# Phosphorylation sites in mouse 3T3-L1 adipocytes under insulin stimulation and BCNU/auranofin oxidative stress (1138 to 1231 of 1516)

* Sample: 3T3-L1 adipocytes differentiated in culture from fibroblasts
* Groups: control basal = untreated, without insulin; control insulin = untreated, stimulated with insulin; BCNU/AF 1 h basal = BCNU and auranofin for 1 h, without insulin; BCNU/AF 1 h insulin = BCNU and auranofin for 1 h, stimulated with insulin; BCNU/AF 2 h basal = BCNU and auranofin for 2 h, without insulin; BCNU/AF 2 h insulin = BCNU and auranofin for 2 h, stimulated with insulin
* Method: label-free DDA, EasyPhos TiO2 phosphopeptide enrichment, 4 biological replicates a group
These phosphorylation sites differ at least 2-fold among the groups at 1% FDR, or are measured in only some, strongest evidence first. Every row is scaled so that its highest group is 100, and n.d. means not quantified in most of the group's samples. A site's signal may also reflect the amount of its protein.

* Vmn1r210 S153 Vomeronasal type-1 receptor [Q8R274]; control basal = 41, control insulin = 100, BCNU/AF 1 h basal = 41, BCNU/AF 1 h insulin = 100, BCNU/AF 2 h basal = 38, BCNU/AF 2 h insulin = 88
* Pxn S130 Paxillin [Q8VI36]; control basal = 44, control insulin = 39, BCNU/AF 1 h basal = 45, BCNU/AF 1 h insulin = 54, BCNU/AF 2 h basal = 42, BCNU/AF 2 h insulin = 100
* Fam110c S278 Protein FAM110C [Q8VE94]; control basal = n.d., control insulin = 28, BCNU/AF 1 h basal = n.d., BCNU/AF 1 h insulin = 38, BCNU/AF 2 h basal = n.d., BCNU/AF 2 h insulin = 100
* Mprip S992 Myosin phosphatase Rho-interacting protein [P97434]; control basal = 100, control insulin = 81, BCNU/AF 1 h basal = 65, BCNU/AF 1 h insulin = 64, BCNU/AF 2 h basal = 48, BCNU/AF 2 h insulin = 49
* Gys1 S649 Glycogen [starch] synthase, muscle [Q9Z1E4]; control basal = 62, control insulin = 31, BCNU/AF 1 h basal = 100, BCNU/AF 1 h insulin = 60, BCNU/AF 2 h basal = 77, BCNU/AF 2 h insulin = 51
* Ncaph2 S231 Condensin-2 complex subunit H2 [Q8BSP2]; control basal = 79, control insulin = n.d., BCNU/AF 1 h basal = 100, BCNU/AF 1 h insulin = n.d., BCNU/AF 2 h basal = 97, BCNU/AF 2 h insulin = 32
* Rfx1 S152 MHC class II regulatory factor RFX1 [P48377]; control basal = 36, control insulin = 38, BCNU/AF 1 h basal = 49, BCNU/AF 1 h insulin = 48, BCNU/AF 2 h basal = 49, BCNU/AF 2 h insulin = 100
* Cobll1 S1060 Cordon-bleu protein-like 1 [Q3UMF0]; control basal = 36, control insulin = 64, BCNU/AF 1 h basal = n.d., BCNU/AF 1 h insulin = 93, BCNU/AF 2 h basal = 51, BCNU/AF 2 h insulin = 100
* Myo9b S1371 Unconventional myosin-IXb [Q9QY06]; control basal = 36, control insulin = 48, BCNU/AF 1 h basal = 49, BCNU/AF 1 h insulin = 56, BCNU/AF 2 h basal = 60, BCNU/AF 2 h insulin = 100
* Erc1 S21 ELKS/Rab6-interacting/CAST family member 1 [Q99MI1]; control basal = 100, control insulin = 88, BCNU/AF 1 h basal = 94, BCNU/AF 1 h insulin = 92, BCNU/AF 2 h basal = 66, BCNU/AF 2 h insulin = 47
* Znf503 S107 Zinc finger protein 503 [Q7TMA2]; control basal = n.d., control insulin = 40, BCNU/AF 1 h basal = n.d., BCNU/AF 1 h insulin = 47, BCNU/AF 2 h basal = 40, BCNU/AF 2 h insulin = 100
* Klf15 S237 Krueppel-like factor 15 [Q9EPW2]; control basal = 34, control insulin = 71, BCNU/AF 1 h basal = n.d., BCNU/AF 1 h insulin = 67, BCNU/AF 2 h basal = 53, BCNU/AF 2 h insulin = 100
* Mplkip S132 M-phase-specific PLK1-interacting protein [Q9D011]; control basal = n.d., control insulin = 100, BCNU/AF 1 h basal = n.d., BCNU/AF 1 h insulin = 61, BCNU/AF 2 h basal = 39, BCNU/AF 2 h insulin = 92
* Hectd1 S1572 E3 ubiquitin-protein ligase HECTD1 [Q69ZR2]; control basal = 100, control insulin = 67, BCNU/AF 1 h basal = 81, BCNU/AF 1 h insulin = 60, BCNU/AF 2 h basal = 60, BCNU/AF 2 h insulin = 43
* Med1 S1484 Mediator of RNA polymerase II transcription subunit 1 [Q925J9]; control basal = n.d., control insulin = 87, BCNU/AF 1 h basal = n.d., BCNU/AF 1 h insulin = 100, BCNU/AF 2 h basal = 29, BCNU/AF 2 h insulin = 68
* Map1a T504 Microtubule-associated protein 1A [Q9QYR6]; control basal = 33, control insulin = 100, BCNU/AF 1 h basal = n.d., BCNU/AF 1 h insulin = 72, BCNU/AF 2 h basal = 29, BCNU/AF 2 h insulin = 96
* Sptbn1 S2318 Spectrin beta chain, non-erythrocytic 1 [Q62261]; control basal = 73, control insulin = 49, BCNU/AF 1 h basal = 100, BCNU/AF 1 h insulin = 34, BCNU/AF 2 h basal = 97, BCNU/AF 2 h insulin = 59
* Esyt2 S667 Extended synaptotagmin-2 [Q3TZZ7]; control basal = 29, control insulin = n.d., BCNU/AF 1 h basal = 51, BCNU/AF 1 h insulin = 25, BCNU/AF 2 h basal = 31, BCNU/AF 2 h insulin = 100
* Crybg1 T655 Crystallin beta-gamma domain containing 1 [E9PVP1]; control basal = n.d., control insulin = n.d., BCNU/AF 1 h basal = 35, BCNU/AF 1 h insulin = 34, BCNU/AF 2 h basal = 68, BCNU/AF 2 h insulin = 100
* Rhbdf2 S359 Inactive rhomboid protein 2 [Q80WQ6]; control basal = 32, control insulin = 87, BCNU/AF 1 h basal = n.d., BCNU/AF 1 h insulin = 78, BCNU/AF 2 h basal = n.d., BCNU/AF 2 h insulin = 100
* Clip1 S347 CAP-Gly domain-containing linker protein 1 [Q922J3]; control basal = 73, control insulin = 33, BCNU/AF 1 h basal = 100, BCNU/AF 1 h insulin = 37, BCNU/AF 2 h basal = 66, BCNU/AF 2 h insulin = 39
* Rprd2 S984 Regulation of nuclear pre-mRNA domain-containing protein 2 [Q6NXI6]; control basal = 27, control insulin = n.d., BCNU/AF 1 h basal = 39, BCNU/AF 1 h insulin = 84, BCNU/AF 2 h basal = 48, BCNU/AF 2 h insulin = 100
* Scaper S579 and/or T583 S phase cyclin A-associated protein in the ER [Q8BIZ8]; control basal = 71, control insulin = 26, BCNU/AF 1 h basal = 100, BCNU/AF 1 h insulin = n.d., BCNU/AF 2 h basal = n.d., BCNU/AF 2 h insulin = 31
* Ahnak2 T344 [F7DBB3]; control basal = 31, control insulin = 48, BCNU/AF 1 h basal = 36, BCNU/AF 1 h insulin = 46, BCNU/AF 2 h basal = 88, BCNU/AF 2 h insulin = 100
* Irs2 S1257 Insulin receptor substrate 2 [P81122]; control basal = n.d., control insulin = 100, BCNU/AF 1 h basal = 30, BCNU/AF 1 h insulin = 93, BCNU/AF 2 h basal = n.d., BCNU/AF 2 h insulin = 32
* Hcfc1 S1516 Host cell factor 1 [Q61191]; control basal = 42, control insulin = 68, BCNU/AF 1 h basal = 52, BCNU/AF 1 h insulin = 72, BCNU/AF 2 h basal = 50, BCNU/AF 2 h insulin = 100
* Tbc1d5 S582 TBC1 domain family member 5 [Q80XQ2]; control basal = n.d., control insulin = 38, BCNU/AF 1 h basal = n.d., BCNU/AF 1 h insulin = 50, BCNU/AF 2 h basal = n.d., BCNU/AF 2 h insulin = 100
* Baiap2 S337 BAR/IMD domain-containing adapter protein 2 [Q8BKX1]; control basal = 40, control insulin = 100, BCNU/AF 1 h basal = n.d., BCNU/AF 1 h insulin = 82, BCNU/AF 2 h basal = n.d., BCNU/AF 2 h insulin = 49
* Sik3 S1218 Serine/threonine-protein kinase SIK3 [Q6P4S6]; control basal = 41, control insulin = 91, BCNU/AF 1 h basal = 49, BCNU/AF 1 h insulin = 100, BCNU/AF 2 h basal = 66, BCNU/AF 2 h insulin = 85
* Ahnak S2566 AHNAK nucleoprotein [E9Q616]; control basal = 100, control insulin = 56, BCNU/AF 1 h basal = 84, BCNU/AF 1 h insulin = 61, BCNU/AF 2 h basal = 68, BCNU/AF 2 h insulin = 48
* Med1 S1481 Mediator of RNA polymerase II transcription subunit 1 [Q925J9]; control basal = 30, control insulin = 86, BCNU/AF 1 h basal = n.d., BCNU/AF 1 h insulin = 100, BCNU/AF 2 h basal = 26, BCNU/AF 2 h insulin = 75
* Akap2 T878 A-kinase anchor protein 2 [F7AA26]; control basal = 42, control insulin = 57, BCNU/AF 1 h basal = 42, BCNU/AF 1 h insulin = 57, BCNU/AF 2 h basal = 61, BCNU/AF 2 h insulin = 100
* Sh2b2 S106 SH2B adapter protein 2 [Q9JID9]; control basal = 100, control insulin = 95, BCNU/AF 1 h basal = 83, BCNU/AF 1 h insulin = 80, BCNU/AF 2 h basal = 45, BCNU/AF 2 h insulin = 49
* Bcl9l S1001 and/or S1007 B-cell CLL/lymphoma 9-like protein [Q67FY2]; control basal = 32, control insulin = 44, BCNU/AF 1 h basal = 26, BCNU/AF 1 h insulin = 66, BCNU/AF 2 h basal = n.d., BCNU/AF 2 h insulin = 100
* Vcan S2586 Versican core protein [Q62059]; control basal = 100, control insulin = 35, BCNU/AF 1 h basal = 37, BCNU/AF 1 h insulin = 28, BCNU/AF 2 h basal = 39, BCNU/AF 2 h insulin = 34
* Map2 S1791 Microtubule-associated protein 2 [P20357]; control basal = 100, control insulin = 32, BCNU/AF 1 h basal = 60, BCNU/AF 1 h insulin = 41, BCNU/AF 2 h basal = 54, BCNU/AF 2 h insulin = n.d.
* Cald1 S248 Caldesmon 1 [Q8VCQ8]; control basal = 100, control insulin = 66, BCNU/AF 1 h basal = 62, BCNU/AF 1 h insulin = 65, BCNU/AF 2 h basal = 56, BCNU/AF 2 h insulin = 37
* Ahctf1 S1381 Protein ELYS [Q8CJF7]; control basal = 41, control insulin = 69, BCNU/AF 1 h basal = 50, BCNU/AF 1 h insulin = 78, BCNU/AF 2 h basal = 53, BCNU/AF 2 h insulin = 100
* Arhgap29 S937 Rho GTPase-activating protein 29 [Q8CGF1]; control basal = 79, control insulin = 100, BCNU/AF 1 h basal = 67, BCNU/AF 1 h insulin = 71, BCNU/AF 2 h basal = 45, BCNU/AF 2 h insulin = 51
* Yap1 S352 Transcriptional coactivator YAP1 [P46938]; control basal = n.d., control insulin = n.d., BCNU/AF 1 h basal = n.d., BCNU/AF 1 h insulin = 86, BCNU/AF 2 h basal = 26, BCNU/AF 2 h insulin = 100
* Apbb2 S341 Amyloid beta precursor protein binding family B member 2 [Q9DBR4]; control basal = 27, control insulin = 69, BCNU/AF 1 h basal = 36, BCNU/AF 1 h insulin = 58, BCNU/AF 2 h basal = n.d., BCNU/AF 2 h insulin = 100
* Sipa1l1 S1507 Signal-induced proliferation-associated 1-like protein 1 [Q8C0T5]; control basal = 100, control insulin = 93, BCNU/AF 1 h basal = 79, BCNU/AF 1 h insulin = 85, BCNU/AF 2 h basal = 48, BCNU/AF 2 h insulin = 61
* Hdgf S107 Hepatoma-derived growth factor [P51859]; control basal = n.d., control insulin = 46, BCNU/AF 1 h basal = n.d., BCNU/AF 1 h insulin = 49, BCNU/AF 2 h basal = n.d., BCNU/AF 2 h insulin = 100
* Ahnak T423 AHNAK nucleoprotein [E9Q616]; control basal = 28, control insulin = 48, BCNU/AF 1 h basal = 39, BCNU/AF 1 h insulin = 53, BCNU/AF 2 h basal = 77, BCNU/AF 2 h insulin = 100
* Eif4ebp1 S111 Eukaryotic translation initiation factor 4E-binding protein 1 [Q60876]; control basal = 60, control insulin = 47, BCNU/AF 1 h basal = 72, BCNU/AF 1 h insulin = 51, BCNU/AF 2 h basal = 100, BCNU/AF 2 h insulin = 93
* Herc1 S1491 HECT-type E3 ubiquitin transferase [E9PZP8]; control basal = 46, control insulin = 66, BCNU/AF 1 h basal = 52, BCNU/AF 1 h insulin = 77, BCNU/AF 2 h basal = 82, BCNU/AF 2 h insulin = 100
* Arhgef1 S785 Rho guanine nucleotide exchange factor 1 [Q61210]; control basal = n.d., control insulin = 33, BCNU/AF 1 h basal = n.d., BCNU/AF 1 h insulin = 30, BCNU/AF 2 h basal = n.d., BCNU/AF 2 h insulin = 100
* Mycbp2 S2707 E3 ubiquitin-protein ligase MYCBP2 [Q7TPH6]; control basal = n.d., control insulin = 30, BCNU/AF 1 h basal = n.d., BCNU/AF 1 h insulin = 53, BCNU/AF 2 h basal = n.d., BCNU/AF 2 h insulin = 100
* Ssbp2 S321 Single-stranded DNA-binding protein 2 [Q9CYZ8]; control basal = 100, control insulin = 68, BCNU/AF 1 h basal = 78, BCNU/AF 1 h insulin = 60, BCNU/AF 2 h basal = 71, BCNU/AF 2 h insulin = 47
* Htt S620 Huntingtin [P42859]; control basal = 28, control insulin = 59, BCNU/AF 1 h basal = 29, BCNU/AF 1 h insulin = 56, BCNU/AF 2 h basal = 27, BCNU/AF 2 h insulin = 100
* Ep300 S12 Histone acetyltransferase p300 [B2RWS6]; control basal = n.d., control insulin = n.d., BCNU/AF 1 h basal = n.d., BCNU/AF 1 h insulin = 31, BCNU/AF 2 h basal = n.d., BCNU/AF 2 h insulin = 100
* Atp7a S270 Copper-transporting ATPase 1 [Q64430]; control basal = n.d., control insulin = 35, BCNU/AF 1 h basal = n.d., BCNU/AF 1 h insulin = 56, BCNU/AF 2 h basal = 40, BCNU/AF 2 h insulin = 100
* Pdlim5 S359 PDZ and LIM domain protein 5 [Q8CI51]; control basal = 55, control insulin = 71, BCNU/AF 1 h basal = 49, BCNU/AF 1 h insulin = 89, BCNU/AF 2 h basal = 32, BCNU/AF 2 h insulin = 100
* Tnks1bp1 S911 182 kDa tankyrase-1-binding protein [P58871]; control basal = 52, control insulin = 48, BCNU/AF 1 h basal = 42, BCNU/AF 1 h insulin = 50, BCNU/AF 2 h basal = 100, BCNU/AF 2 h insulin = 81
* Rab11fip5 S480 Rab11 family-interacting protein 5 [Q8R361]; control basal = 100, control insulin = 57, BCNU/AF 1 h basal = n.d., BCNU/AF 1 h insulin = 60, BCNU/AF 2 h basal = 32, BCNU/AF 2 h insulin = n.d.
* Cobll1 T1059 Cordon-bleu protein-like 1 [Q3UMF0]; control basal = 32, control insulin = 57, BCNU/AF 1 h basal = n.d., BCNU/AF 1 h insulin = 82, BCNU/AF 2 h basal = 47, BCNU/AF 2 h insulin = 100
* Rreb1 S175 Ras-responsive element-binding protein 1 [Q3UH06]; control basal = 43, control insulin = 100, BCNU/AF 1 h basal = 53, BCNU/AF 1 h insulin = 88, BCNU/AF 2 h basal = 51, BCNU/AF 2 h insulin = 86
* Rhbdf2 S293 Inactive rhomboid protein 2 [Q80WQ6]; control basal = 32, control insulin = 60, BCNU/AF 1 h basal = 27, BCNU/AF 1 h insulin = 78, BCNU/AF 2 h basal = 84, BCNU/AF 2 h insulin = 100
* Atf7 T101 Cyclic AMP-dependent transcription factor ATF-7 [Q8R0S1]; control basal = 87, control insulin = 39, BCNU/AF 1 h basal = 89, BCNU/AF 1 h insulin = 55, BCNU/AF 2 h basal = 100, BCNU/AF 2 h insulin = 80
* Wiz S1050 Protein Wiz [O88286]; control basal = 39, control insulin = 69, BCNU/AF 1 h basal = 39, BCNU/AF 1 h insulin = 68, BCNU/AF 2 h basal = 47, BCNU/AF 2 h insulin = 100
* Bod1l S1685 Biorientation of chromosomes in cell division protein 1-like 1 [E9Q6J5]; control basal = 42, control insulin = 37, BCNU/AF 1 h basal = 47, BCNU/AF 1 h insulin = 44, BCNU/AF 2 h basal = 100, BCNU/AF 2 h insulin = 71
* Ahnak S3139 AHNAK nucleoprotein [E9Q616]; control basal = 36, control insulin = 54, BCNU/AF 1 h basal = 44, BCNU/AF 1 h insulin = 92, BCNU/AF 2 h basal = 88, BCNU/AF 2 h insulin = 100
* Prr12 S383 Proline-rich protein 12 [E9PYL2]; control basal = 44, control insulin = 62, BCNU/AF 1 h basal = 46, BCNU/AF 1 h insulin = 54, BCNU/AF 2 h basal = 52, BCNU/AF 2 h insulin = 100
* Ksr1 T256 Kinase suppressor of Ras 1 [Q61097]; control basal = 100, control insulin = 66, BCNU/AF 1 h basal = 76, BCNU/AF 1 h insulin = 81, BCNU/AF 2 h basal = 48, BCNU/AF 2 h insulin = 46
* Arhgef12 S190 Rho guanine nucleotide exchange factor 12 [Q8R4H2]; control basal = n.d., control insulin = 37, BCNU/AF 1 h basal = n.d., BCNU/AF 1 h insulin = 35, BCNU/AF 2 h basal = n.d., BCNU/AF 2 h insulin = 100
* Peak1 S1206 Inactive tyrosine-protein kinase PEAK1 [Q69Z38]; control basal = 100, control insulin = 45, BCNU/AF 1 h basal = 73, BCNU/AF 1 h insulin = 41, BCNU/AF 2 h basal = 68, BCNU/AF 2 h insulin = 33
* Rpl34 S12 Large ribosomal subunit protein eL34 [Q9D1R9]; control basal = 77, control insulin = 40, BCNU/AF 1 h basal = 100, BCNU/AF 1 h insulin = 57, BCNU/AF 2 h basal = 94, BCNU/AF 2 h insulin = 78
* Sh2b2 S584 SH2B adapter protein 2 [Q9JID9]; control basal = 100, control insulin = 37, BCNU/AF 1 h basal = 91, BCNU/AF 1 h insulin = 66, BCNU/AF 2 h basal = 83, BCNU/AF 2 h insulin = 53
* Ssbp4 S320 Single stranded DNA binding protein 4 [Q3U4B1]; control basal = 100, control insulin = 67, BCNU/AF 1 h basal = 87, BCNU/AF 1 h insulin = 70, BCNU/AF 2 h basal = 68, BCNU/AF 2 h insulin = 50
* Kcmf1 S189 E3 ubiquitin-protein ligase KCMF1 [Q80UY2]; control basal = 29, control insulin = 69, BCNU/AF 1 h basal = n.d., BCNU/AF 1 h insulin = n.d., BCNU/AF 2 h basal = 78, BCNU/AF 2 h insulin = 100
* Golgb1 S507 Golgin B1 [E9QAH1]; control basal = 47, control insulin = 43, BCNU/AF 1 h basal = 79, BCNU/AF 1 h insulin = 52, BCNU/AF 2 h basal = 100, BCNU/AF 2 h insulin = 97
* Cdc42ep1 S210 Cdc42 effector protein 1 [Q91W92]; control basal = 100, control insulin = 48, BCNU/AF 1 h basal = 46, BCNU/AF 1 h insulin = 43, BCNU/AF 2 h basal = 47, BCNU/AF 2 h insulin = 47
* Ptpra Y825 Receptor-type tyrosine-protein phosphatase [P18052]; control basal = 64, control insulin = 85, BCNU/AF 1 h basal = 53, BCNU/AF 1 h insulin = 100, BCNU/AF 2 h basal = 39, BCNU/AF 2 h insulin = 89
* Ahnak S5378 AHNAK nucleoprotein [E9Q616]; control basal = 48, control insulin = 100, BCNU/AF 1 h basal = 45, BCNU/AF 1 h insulin = 85, BCNU/AF 2 h basal = 54, BCNU/AF 2 h insulin = 54
* Cdc42bpa S1693 Serine/threonine-protein kinase MRCK alpha [Q3UU96]; control basal = 98, control insulin = 38, BCNU/AF 1 h basal = 100, BCNU/AF 1 h insulin = n.d., BCNU/AF 2 h basal = 98, BCNU/AF 2 h insulin = 40
* Cnst S34 Consortin [Q8CBC4]; control basal = 31, control insulin = 91, BCNU/AF 1 h basal = n.d., BCNU/AF 1 h insulin = 75, BCNU/AF 2 h basal = 49, BCNU/AF 2 h insulin = 100
* Borcs6 S43 BLOC-1-related complex subunit 6 [Q9D6W8]; control basal = n.d., control insulin = 71, BCNU/AF 1 h basal = 48, BCNU/AF 1 h insulin = 80, BCNU/AF 2 h basal = 37, BCNU/AF 2 h insulin = 100
* Larp4 S638 La-related protein 4 [Q8BWW4]; control basal = 93, control insulin = n.d., BCNU/AF 1 h basal = 100, BCNU/AF 1 h insulin = n.d., BCNU/AF 2 h basal = 93, BCNU/AF 2 h insulin = 29
* Prrc2c T2625 Protein PRRC2C [Q3TLH4]; control basal = 100, control insulin = 77, BCNU/AF 1 h basal = 79, BCNU/AF 1 h insulin = 77, BCNU/AF 2 h basal = 62, BCNU/AF 2 h insulin = 47
* Mcrip1 T30 Mapk-regulated corepressor-interacting protein 1 [Q3UGS4]; control basal = n.d., control insulin = 32, BCNU/AF 1 h basal = n.d., BCNU/AF 1 h insulin = 39, BCNU/AF 2 h basal = 35, BCNU/AF 2 h insulin = 100
* Lpin1 S472 Phosphatidate phosphatase LPIN1 [Q91ZP3]; control basal = 43, control insulin = 39, BCNU/AF 1 h basal = 65, BCNU/AF 1 h insulin = 44, BCNU/AF 2 h basal = 100, BCNU/AF 2 h insulin = 76
* Prkaa1 S356 5'-AMP-activated protein kinase catalytic subunit alpha-1 [Q5EG47]; control basal = 35, control insulin = 100, BCNU/AF 1 h basal = 37, BCNU/AF 1 h insulin = 99, BCNU/AF 2 h basal = 49, BCNU/AF 2 h insulin = 62
* Arhgap23 S421 Rho GTPase-activating protein 23 [Q69ZH9]; control basal = 100, control insulin = 80, BCNU/AF 1 h basal = 61, BCNU/AF 1 h insulin = 64, BCNU/AF 2 h basal = 43, BCNU/AF 2 h insulin = 47
* Slc4a7 S960 Anion exchange protein [Q8BTY2]; control basal = 75, control insulin = 45, BCNU/AF 1 h basal = 100, BCNU/AF 1 h insulin = 61, BCNU/AF 2 h basal = 78, BCNU/AF 2 h insulin = 54
* Lmna S212 Prelamin-A/C [P48678]; control basal = 100, control insulin = 59, BCNU/AF 1 h basal = 51, BCNU/AF 1 h insulin = 46, BCNU/AF 2 h basal = 61, BCNU/AF 2 h insulin = 60
* Cgnl1 S252 Cingulin-like protein 1 [Q6AW69]; control basal = n.d., control insulin = 91, BCNU/AF 1 h basal = n.d., BCNU/AF 1 h insulin = 81, BCNU/AF 2 h basal = 30, BCNU/AF 2 h insulin = 100
* Irs1 S3 Insulin receptor substrate 1 [P35569]; control basal = 34, control insulin = 100, BCNU/AF 1 h basal = 50, BCNU/AF 1 h insulin = 95, BCNU/AF 2 h basal = 55, BCNU/AF 2 h insulin = 84
* Larp1 S751 La-related protein 1 [Q6ZQ58]; control basal = 36, control insulin = 100, BCNU/AF 1 h basal = 41, BCNU/AF 1 h insulin = 90, BCNU/AF 2 h basal = 45, BCNU/AF 2 h insulin = 99
* Ccne1 T393 G1/S-specific cyclin-E1 [Q61457]; control basal = 42, control insulin = 68, BCNU/AF 1 h basal = 47, BCNU/AF 1 h insulin = 75, BCNU/AF 2 h basal = 52, BCNU/AF 2 h insulin = 100
* Gsk3b S25 Glycogen synthase kinase-3 beta [Q9WV60]; control basal = 87, control insulin = 33, BCNU/AF 1 h basal = 100, BCNU/AF 1 h insulin = 34, BCNU/AF 2 h basal = 95, BCNU/AF 2 h insulin = 54
* Trrap S775 Transformation/transcription domain-associated protein [Q80YV3]; control basal = n.d., control insulin = 54, BCNU/AF 1 h basal = 45, BCNU/AF 1 h insulin = 54, BCNU/AF 2 h basal = 70, BCNU/AF 2 h insulin = 100
* Arhgef17 S906 Rho guanine nucleotide exchange factor 17 [Q80U35]; control basal = 100, control insulin = 80, BCNU/AF 1 h basal = 77, BCNU/AF 1 h insulin = 71, BCNU/AF 2 h basal = 48, BCNU/AF 2 h insulin = 47
* Ahnak2 S907 [F7DBB3]; control basal = n.d., control insulin = 39, BCNU/AF 1 h basal = n.d., BCNU/AF 1 h insulin = 55, BCNU/AF 2 h basal = 49, BCNU/AF 2 h insulin = 100
* Ksr1 S320 Kinase suppressor of Ras 1 [Q61097]; control basal = 99, control insulin = 85, BCNU/AF 1 h basal = 100, BCNU/AF 1 h insulin = 89, BCNU/AF 2 h basal = 63, BCNU/AF 2 h insulin = 47